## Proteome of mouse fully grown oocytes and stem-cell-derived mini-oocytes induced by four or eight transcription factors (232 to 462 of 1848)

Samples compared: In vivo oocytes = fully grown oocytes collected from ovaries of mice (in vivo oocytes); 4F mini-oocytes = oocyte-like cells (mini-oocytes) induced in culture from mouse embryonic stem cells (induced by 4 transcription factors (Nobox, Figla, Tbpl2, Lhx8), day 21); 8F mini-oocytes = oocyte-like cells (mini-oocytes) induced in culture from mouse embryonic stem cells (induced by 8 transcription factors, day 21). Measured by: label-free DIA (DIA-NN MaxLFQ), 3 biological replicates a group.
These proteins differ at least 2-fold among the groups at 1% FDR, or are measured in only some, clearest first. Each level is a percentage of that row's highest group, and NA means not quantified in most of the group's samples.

| Gene | Name | In vivo oocytes | 4F mini-oocytes | 8F mini-oocytes |
| --- | --- | --- | --- | --- |
| Uvrag | UV radiation resistance-associated protein | 100 | 17 | 18 |
| Qrsl1 | Glutamyl-tRNA(Gln) amidotransferase subunit A, mitochondrial | 18 | 84 | 100 |
| Lpin1 | phosphatidate phosphatase | 13 | 100 | 68 |
| Zp3 | Zona pellucida sperm-binding protein 3 | 14 | 94 | 100 |
| Dppa5a | Developmental pluripotency-associated protein 5A | 100 | 11 | 15 |
| Npm1 | Nucleophosmin | 16 | 100 | 69 |
| Rad54b | DNA repair and recombination protein RAD54B | 100 | 15 | 16 |
| Srsf10 | Serine/arginine-rich splicing factor 10 | 10 | 100 | 73 |
| Myo1c | Unconventional myosin-Ic | 82 | 14 | 100 |
| Farp2 | FERM, ARHGEF and pleckstrin domain-containing protein 2 | 15 | 100 | 69 |
| Camk2g | calcium/calmodulin-dependent protein kinase | 100 | 13 | 14 |
| Skp1 | S-phase kinase-associated protein 1 | 100 | 15 | 18 |
| Cald1 | Caldesmon 1 | NA | 10 | 100 |
| Slco3a1 | Solute carrier organic anion transporter family member 3A1 | 100 | 5 | NA |
| Basp1 | Brain acid soluble protein 1 | NA | 10 | 100 |
| Ggct | Gamma-glutamylcyclotransferase | 100 | 13 | 18 |
| Gpx6 | Glutathione peroxidase 6 | 100 | 18 | 14 |
| Dock6 | Dedicator of cytokinesis protein 6 | 12 | 100 | 74 |
| S100a10 | Protein S100-A10 | NA | 7 | 100 |
| Caprin1 | Caprin-1 | 19 | 91 | 100 |
| Capg | Macrophage-capping protein | 27 | 13 | 100 |
| Prmt5 | Protein arginine N-methyltransferase 5 | 15 | 97 | 100 |
| Fxr2 | FMR1 autosomal homolog 2 | 100 | 21 | 15 |
| Isca1 | Iron-sulfur cluster assembly 1 homolog, mitochondrial | 100 | NA | 13 |
| Hspb1 | Heat shock protein beta-1 | NA | 8 | 100 |
| Satb1 | DNA-binding protein SATB1 | 100 | 14 | 12 |
| Tubb3 | Tubulin beta-3 chain | 100 | 7 | 5 |
| Isyna1 | Inositol-3-phosphate synthase 1 | 100 | 13 | 34 |
| Styk1 | Tyrosine-protein kinase STYK1 | 100 | 20 | 14 |
| Lpp | Lipoma-preferred partner homolog | 11 | 100 | 74 |
| Cpsf7 | Cleavage and polyadenylation specificity factor subunit 7 | 12 | 100 | 86 |
| Hcfc1 | Host cell factor 1 | 20 | 100 | 75 |
| Npm2 | Nucleoplasmin-2 | 100 | 12 | 18 |
| H1.8 | Histone H1.8 | 100 | 23 | 13 |
| Crybg3 | Beta-gamma crystallin domain containing 3 | 18 | 100 | 96 |
| Cdc5l | Cell division cycle 5-like protein | 19 | 100 | 73 |
| Lsm10 | U7 snRNA-associated Sm-like protein LSm10 | 100 | 16 | 21 |
| Taco1 | Translational activator of cytochrome c oxidase 1 | 15 | 100 | 86 |
| Ndrg1 | Protein NDRG1 | NA | 12 | 100 |
| Igsf3 | Immunoglobulin superfamily member 3 | 100 | 16 | 21 |
| Hmgb1 | High mobility group box 1 | 19 | 100 | 69 |
| Wdr77 | Methylosome protein WDR77 | 20 | 100 | 72 |
| Gk5 | Glycerol kinase 5 | 33 | 15 | 100 |
| Aco1 | Cytoplasmic aconitate hydratase | 100 | 25 | 21 |
| Rap2b | Ras-related protein Rap-2b | 100 | 20 | 41 |
| Ttyh3 | Protein tweety homolog 3 | 100 | 26 | 21 |
| Tacc3 | Transforming acidic coiled-coil-containing protein 3 | 100 | 22 | 18 |
| Rsc1a1 | Regulatory solute carrier protein family 1 member 1 | 100 | 22 | 18 |
| Dsp | Desmoplakin | 18 | 30 | 100 |
| Rbm39 | RNA-binding protein 39 | 20 | 100 | 77 |
| Bccip | BRCA2 and CDKN1A-interacting protein | 17 | 100 | 96 |
| Zfr | Zinc finger RNA-binding protein | 12 | 100 | 73 |
| Arap2 | Arf-GAP with Rho-GAP domain, ANK repeat and PH domain-containing protein 2 | 100 | 8 | 11 |
| Cndp2 | Cytosolic non-specific dipeptidase | 21 | 51 | 100 |
| Dpy30 | Protein dpy-30 homolog | 17 | 100 | 67 |
| Top2a | DNA topoisomerase 2-alpha | 100 | 13 | 48 |
| Dhtkd1 | 2-oxoadipate dehydrogenase complex component E1 | 19 | 100 | 57 |
| Pttg1ip | Pituitary tumor-transforming gene 1 protein-interacting protein | 100 | 5 | 19 |
| Naglu | Alpha-N-acetylglucosaminidase | 16 | 100 | 83 |
| Anxa3 | Annexin A3 | NA | 11 | 100 |
| Rb1cc1 | RB1-inducible coiled-coil protein 1 | 100 | 16 | 37 |
| Rab27a | Ras-related protein Rab-27A | 100 | 14 | 12 |
| Fhod3 | FH1/FH2 domain-containing protein 3 | 100 | 22 | 16 |
| Fdps | Farnesyl pyrophosphate synthase | 19 | 100 | 85 |
| Nup62cl | Nucleoporin 62 C-terminal like | NA | 15 | 100 |
| Prrc1 | Protein PRRC1 | 20 | 83 | 100 |
| Enpp4 | Bis(5'-adenosyl)-triphosphatase enpp4 | 22 | 100 | 97 |
| Chd9 | Chromodomain-helicase-DNA-binding protein 9 | 100 | 12 | 17 |
| Ptgfrn | Prostaglandin F2 receptor negative regulator | 23 | 85 | 100 |
| Smarce1 | SWI/SNF-related matrix-associated actin-dependent regulator of chromatin subfamily E member 1 | 14 | 100 | 77 |
| Grb10 | Growth factor receptor-bound protein 10 | 18 | 97 | 100 |
| Ddhd2 | Triacylglycerol hydrolase DDHD2 | 20 | 100 | 73 |
| Mpi | Mannose-6-phosphate isomerase | 100 | 7 | 9 |
| Ero1b | Endoplasmic reticulum oxidoreductase 1 beta | 100 | 16 | 15 |
| Ppef1 | Serine/threonine-protein phosphatase with EF-hands 1 | 100 | 18 | 16 |
| Agk | Acylglycerol kinase, mitochondrial | 19 | 100 | 77 |
| Ptbp3 | Polypyrimidine tract-binding protein 3 | NA | 11 | 100 |
| Ppp2cb/Ppp2ca | Serine/threonine-protein phosphatase 2A catalytic subunit beta isoform | 100 | 7 | 28 |
| Nek1 | Serine/threonine-protein kinase Nek1 | 21 | 100 | 78 |
| Prep | Prolyl endopeptidase | 16 | 100 | 83 |
| Wee2 | Wee1-like protein kinase 2 | 100 | 23 | 19 |
| Fhod1 | FH1/FH2 domain-containing protein 1 | NA | 15 | 100 |
| Dlst | Dihydrolipoyllysine-residue succinyltransferase component of 2-oxoglutarate dehydrogenase complex, mitochondrial | 100 | 9 | 17 |
| Mdn1 | Midasin | 23 | 100 | 83 |
| Dgkh | Diacylglycerol kinase eta | 14 | 80 | 100 |
| Fam151a | Protein FAM151A | 100 | 19 | 18 |
| Tbc1d23 | TBC1 domain family member 23 | 17 | 100 | 69 |
| Asns | Asparagine synthetase [glutamine-hydrolyzing] | 14 | 53 | 100 |
| Hnrnpm | Heterogeneous nuclear ribonucleoprotein M | 20 | 100 | 84 |
| Arhgdib | Rho GDP-dissociation inhibitor 2 | NA | 16 | 100 |
| Cenpe | Centromere-associated protein E | 100 | 47 | 19 |
| Cd164l2 | CD164 sialomucin-like 2 protein | 100 | 11 | 16 |
| Dock1 | Dedicator of cytokinesis protein 1 | 16 | 100 | 83 |
| Khdrbs3 | KH domain-containing, RNA-binding, signal transduction-associated protein 3 | 18 | 100 | 70 |
| Dock5 | Dedicator of cytokinesis protein 5 | 17 | 21 | 100 |
| Ptbp1 | Polypyrimidine tract-binding protein 1 | 20 | 43 | 100 |
| Ctsh | Pro-cathepsin H | 100 | 6 | NA |
| Cdc34 | Ubiquitin-conjugating enzyme E2 R1 | 100 | 13 | 24 |
| Prkar2b | cAMP-dependent protein kinase type II-beta regulatory subunit | 24 | 96 | 100 |
| Mdc1 | Mediator of DNA damage checkpoint protein 1 | 15 | 100 | 53 |
| Cdh3 | Cadherin-3 | 21 | 100 | 81 |
| Spag1 | Sperm-associated antigen 1 | 100 | 25 | 20 |
| Rsl1d1 | Ribosomal L1 domain-containing protein 1 | 21 | 100 | 83 |
| Esyt2 | Extended synaptotagmin-2 | 21 | 53 | 100 |
| Cdkn1b | Cyclin-dependent kinase inhibitor 1B | 16 | 92 | 100 |
| Rragc | Ras-related GTP-binding protein C | 100 | 15 | 21 |
| Ezr | Ezrin | 19 | 87 | 100 |
| Gm20521 | Bcl-2-like protein 2 | 24 | 100 | 88 |
| Btbd10 | BTB domain containing 10 | 100 | 15 | NA |
| Dpcd | Protein DPCD | 100 | 16 | NA |
| Rimkla | N-acetylaspartylglutamate synthase A | 100 | 19 | 22 |
| Gga2 | ADP-ribosylation factor-binding protein GGA2 | 19 | 100 | 100 |
| Pycr3 | Pyrroline-5-carboxylate reductase 3 | 100 | 25 | 23 |
| Psmf1 | Proteasome inhibitor PI31 subunit | 100 | 20 | 16 |
| Tgoln1 | Trans-Golgi network integral membrane protein 1 | 12 | 100 | 96 |
| Pld1 | Phospholipase D1 | 100 | 12 | 16 |
| Kdm2b | Lysine-specific demethylase 2B | 100 | 14 | 19 |
| Rabep1 | Rab GTPase-binding effector protein 1 | 24 | 100 | 68 |
| Gna13 | Guanine nucleotide-binding protein subunit alpha-13 | 66 | 21 | 100 |
| Gja4 | Gap junction alpha-4 protein | 100 | 13 | 26 |
| Tgfbr1 | TGF-beta receptor type-1 | 17 | 87 | 100 |
| Nlrp14 | NACHT, LRR and PYD domains-containing protein 14 | 100 | 24 | 32 |
| Myo9a | Unconventional myosin-IXa | 18 | 100 | 57 |
| FAM120A | Constitutive coactivator of PPAR-gamma-like protein 1 | 18 | 78 | 100 |
| Srm | Spermidine synthase | 100 | 16 | 33 |
| Rdh11 | Retinol dehydrogenase 11 | 100 | 16 | 17 |
| Sqor | Sulfide:quinone oxidoreductase, mitochondrial | 14 | 72 | 100 |
| Spdl1 | Protein Spindly | 100 | NA | 15 |
| Arpc5 | Actin-related protein 2/3 complex subunit 5 | 21 | 51 | 100 |
| Pecr | Peroxisomal trans-2-enoyl-CoA reductase | 100 | 27 | 17 |
| Galk1 | Galactokinase | 21 | 23 | 100 |
| Tprn | Taperin | 100 | 17 | 31 |
| Rictor | Rapamycin-insensitive companion of mTOR | 100 | 30 | 21 |
| Ap2b1 | AP-2 complex subunit beta | 100 | 9 | 11 |
| Tgm2 | Protein-glutamine gamma-glutamyltransferase 2 | NA | 20 | 100 |
| Usp39 | Ubiquitin carboxyl-terminal hydrolase 39 | 23 | 100 | 83 |
| Carhsp1 | Calcium-regulated heat stable protein 1 | 100 | 21 | 20 |
| Rprd1a | Regulation of nuclear pre-mRNA domain-containing protein 1A | 23 | 100 | 83 |
| Dag1 | Dystroglycan 1 | 20 | 15 | 100 |
| Bcs1l | Mitochondrial chaperone BCS1 | 24 | 100 | 90 |
| Shcbp1 | SHC SH2 domain-binding protein 1 | 100 | 20 | 25 |
| Mprip | Myosin phosphatase Rho-interacting protein | 100 | 21 | 34 |
| Pcna | Proliferating cell nuclear antigen | 100 | 30 | 24 |
| Clip2 | CAP-Gly domain-containing linker protein 2 | 100 | 21 | 66 |
| Ppil4 | Peptidyl-prolyl cis-trans isomerase-like 4 | 15 | 100 | 74 |
| E2f4 | Transcription factor E2F4 | 100 | 17 | 18 |
| Ddx17 | Probable ATP-dependent RNA helicase DDX17 | 22 | 100 | 81 |
| Stbd1 | Starch-binding domain-containing protein 1 | 100 | 30 | 22 |
| Mrps24 | Small ribosomal subunit protein uS3m | 20 | 100 | 84 |
| Psmd9 | 26S proteasome non-ATPase regulatory subunit 9 | 100 | 16 | 20 |
| Yars1 | Tyrosine--tRNA ligase, cytoplasmic | 22 | 100 | 93 |
| Pithd1 | PITH domain-containing protein 1 | 100 | 19 | 41 |
| Ppme1 | Protein phosphatase methylesterase 1 | 100 | 18 | 18 |
| Pygl | Glycogen phosphorylase, liver form | NA | 20 | 100 |
| Tpm2 | Tropomyosin beta chain | NA | 12 | 100 |
| Tmed5 | Transmembrane emp24 domain-containing protein 5 | NA | 16 | 100 |
| Lap3 | Cytosol aminopeptidase | 21 | 63 | 100 |
| Iap | IgE-binding protein | 73 | 19 | 100 |
| Bax | BCL2-associated X protein | 21 | 92 | 100 |
| Deptor | DEP domain-containing mTOR-interacting protein | 24 | 97 | 100 |
| Plpbp | Pyridoxal phosphate homeostasis protein | 15 | 46 | 100 |
| Ccdc88c | Protein Daple | 23 | 100 | 59 |
| Prpf3 | U4/U6 small nuclear ribonucleoprotein Prp3 | 23 | 100 | 70 |
| Wbp11 | WW domain-binding protein 11 | 19 | 100 | 66 |
| Acy1 | Aminoacylase-1 | 18 | 100 | 82 |
| Wdhd1 | WD repeat and HMG-box DNA-binding protein 1 | 100 | 28 | 13 |
| Dnaja4 | DnaJ homolog subfamily A member 4 | 100 | 27 | 27 |
| Oplah | 5-oxoprolinase | 20 | 74 | 100 |
| Diaph1 | Protein diaphanous homolog 1 | 100 | 23 | 23 |
| Ccar1 | Cell division cycle and apoptosis regulator protein 1 | 14 | 100 | 75 |
| Thoc1 | THO complex subunit 1 | 12 | 100 | 82 |
| Fscn1 | Fascin | 29 | 18 | 100 |
| Ddb1 | DNA damage-binding protein 1 | 100 | 25 | 26 |
| Pkp2 | Plakophilin-2 | 18 | 27 | 100 |
| Ahsa1 | Activator of 90 kDa heat shock protein ATPase homolog 1 | 100 | 25 | 20 |
| Gba2 | Non-lysosomal glucosylceramidase | 21 | 94 | 100 |
| Klhl8 | Kelch-like protein 8 | 100 | 27 | 25 |
| Septin8 | Septin-8 | NA | 12 | 100 |
| Swi5 | DNA repair protein SWI5 homolog | 100 | 18 | 24 |
| Gtf2b | Transcription initiation factor IIB | 100 | 24 | 25 |
| Nat9 | Alpha/beta-tubulin-N-acetyltransferase 9 | 14 | 72 | 100 |
| Tpmt | Thiopurine S-methyltransferase | 100 | 19 | 24 |
| Tcl1b2 | Protein TCL1B2 | 100 | 19 | 11 |
| Anxa7 | Annexin A7 | 100 | 21 | 17 |
| Man2a1 | Alpha-mannosidase 2 | 22 | 96 | 100 |
| Lnpep | Leucyl-cystinyl aminopeptidase | 24 | 70 | 100 |
| Prpf6 | Pre-mRNA-processing factor 6 | 26 | 100 | 85 |
| Tuba1c | Tubulin alpha-1C chain | 100 | 11 | 14 |
| Tln1 | Talin-1 | 23 | 38 | 100 |
| Nlrp4c | NACHT, LRR and PYD domains-containing protein 4C | 24 | 100 | 73 |
| Ctnnbl1 | Beta-catenin-like protein 1 | 15 | 100 | 72 |
| Tbl3 | Transducin beta-like protein 3 | 24 | 79 | 100 |
| B4galnt2 | Beta-1,4 N-acetylgalactosaminyltransferase 2 | 19 | 100 | 83 |
| Oga | Protein O-GlcNAcase | 22 | 100 | 54 |
| Bpgm | Bisphosphoglycerate mutase | 100 | 29 | 24 |
| Phactr4 | Phosphatase and actin regulator 4 | 18 | 100 | 86 |
| Srp14 | Signal recognition particle 14 kDa protein | 20 | 100 | 98 |
| Sumo1 | Small ubiquitin-related modifier 1 | 16 | 100 | 47 |
| Irf3 | Interferon regulatory factor 3 | 20 | 98 | 100 |
| Ube2g1 | Ubiquitin-conjugating enzyme E2 G1 | 100 | 19 | 19 |
| Slc16a1 | Monocarboxylate transporter 1 | 100 | 13 | 34 |
| Natd1 | Protein NATD1 | 100 | 26 | 23 |
| Gstm2 | Glutathione S-transferase Mu 2 | 22 | 100 | 72 |
| Swap70 | Switch-associated protein 70 | 21 | 100 | 81 |
| Cpeb3 | Cytoplasmic polyadenylation element binding protein 3 | 19 | 100 | 84 |
| Trim71 | E3 ubiquitin-protein ligase TRIM71 | 23 | 94 | 100 |
| Rnf114 | E3 ubiquitin-protein ligase RNF114 | 100 | 25 | 19 |
| Wwc2 | Protein WWC2 | 100 | 31 | 25 |
| Mat2b | Methionine adenosyltransferase 2 subunit beta | 100 | 34 | 28 |
| Mre11 | Double-strand break repair protein MRE11 | 24 | 100 | 53 |
| Fmo5 | Flavin-containing monooxygenase 5 | 100 | 20 | 23 |
| Atp6ap1 | V-type proton ATPase subunit S1 | 100 | 24 | 37 |
| Nlrp5 | NACHT, LRR and PYD domains-containing protein 5 | 100 | 22 | 32 |
| Dhcr7 | 7-dehydrocholesterol reductase | 23 | 95 | 100 |
| Syap1 | Synapse-associated protein 1 | 23 | 100 | 76 |
| Mpc2 | Mitochondrial pyruvate carrier 2 | 14 | 100 | 81 |
| Asap2 | Arf-GAP with SH3 domain, ANK repeat and PH domain-containing protein 2 | 27 | 91 | 100 |
| Slc25a31 | ADP/ATP translocase 4 | 100 | 28 | 29 |
| Nat10 | RNA cytidine acetyltransferase | 21 | 75 | 100 |
| Nono | Non-POU domain-containing octamer-binding protein | 15 | 100 | 76 |
| Ass1 | Argininosuccinate synthase | NA | 16 | 100 |
| Bltp1 | Bridge-like lipid transfer protein family member 1 | 17 | 100 | 52 |
| Son | Son DNA binding protein | 18 | 100 | 73 |
| Ehhadh | Peroxisomal bifunctional enzyme | 15 | 22 | 100 |
| Parp1 | Poly [ADP-ribose] polymerase | 27 | 100 | 80 |
| Smarcb1 | SWI/SNF-related matrix-associated actin-dependent regulator of chromatin subfamily B member 1 | 24 | 100 | 61 |
| Papola | Poly(A) polymerase alpha | 22 | 100 | 79 |
| Klhl12 | Kelch-like protein 12 | 100 | 34 | 23 |
| Rufy2 | RUN and FYVE domain-containing protein 2 | 25 | 100 | 69 |
| Dnajc21 | DnaJ homolog subfamily C member 21 | 19 | 100 | 94 |
| Marcksl1 | MARCKS-related protein | 35 | 16 | 100 |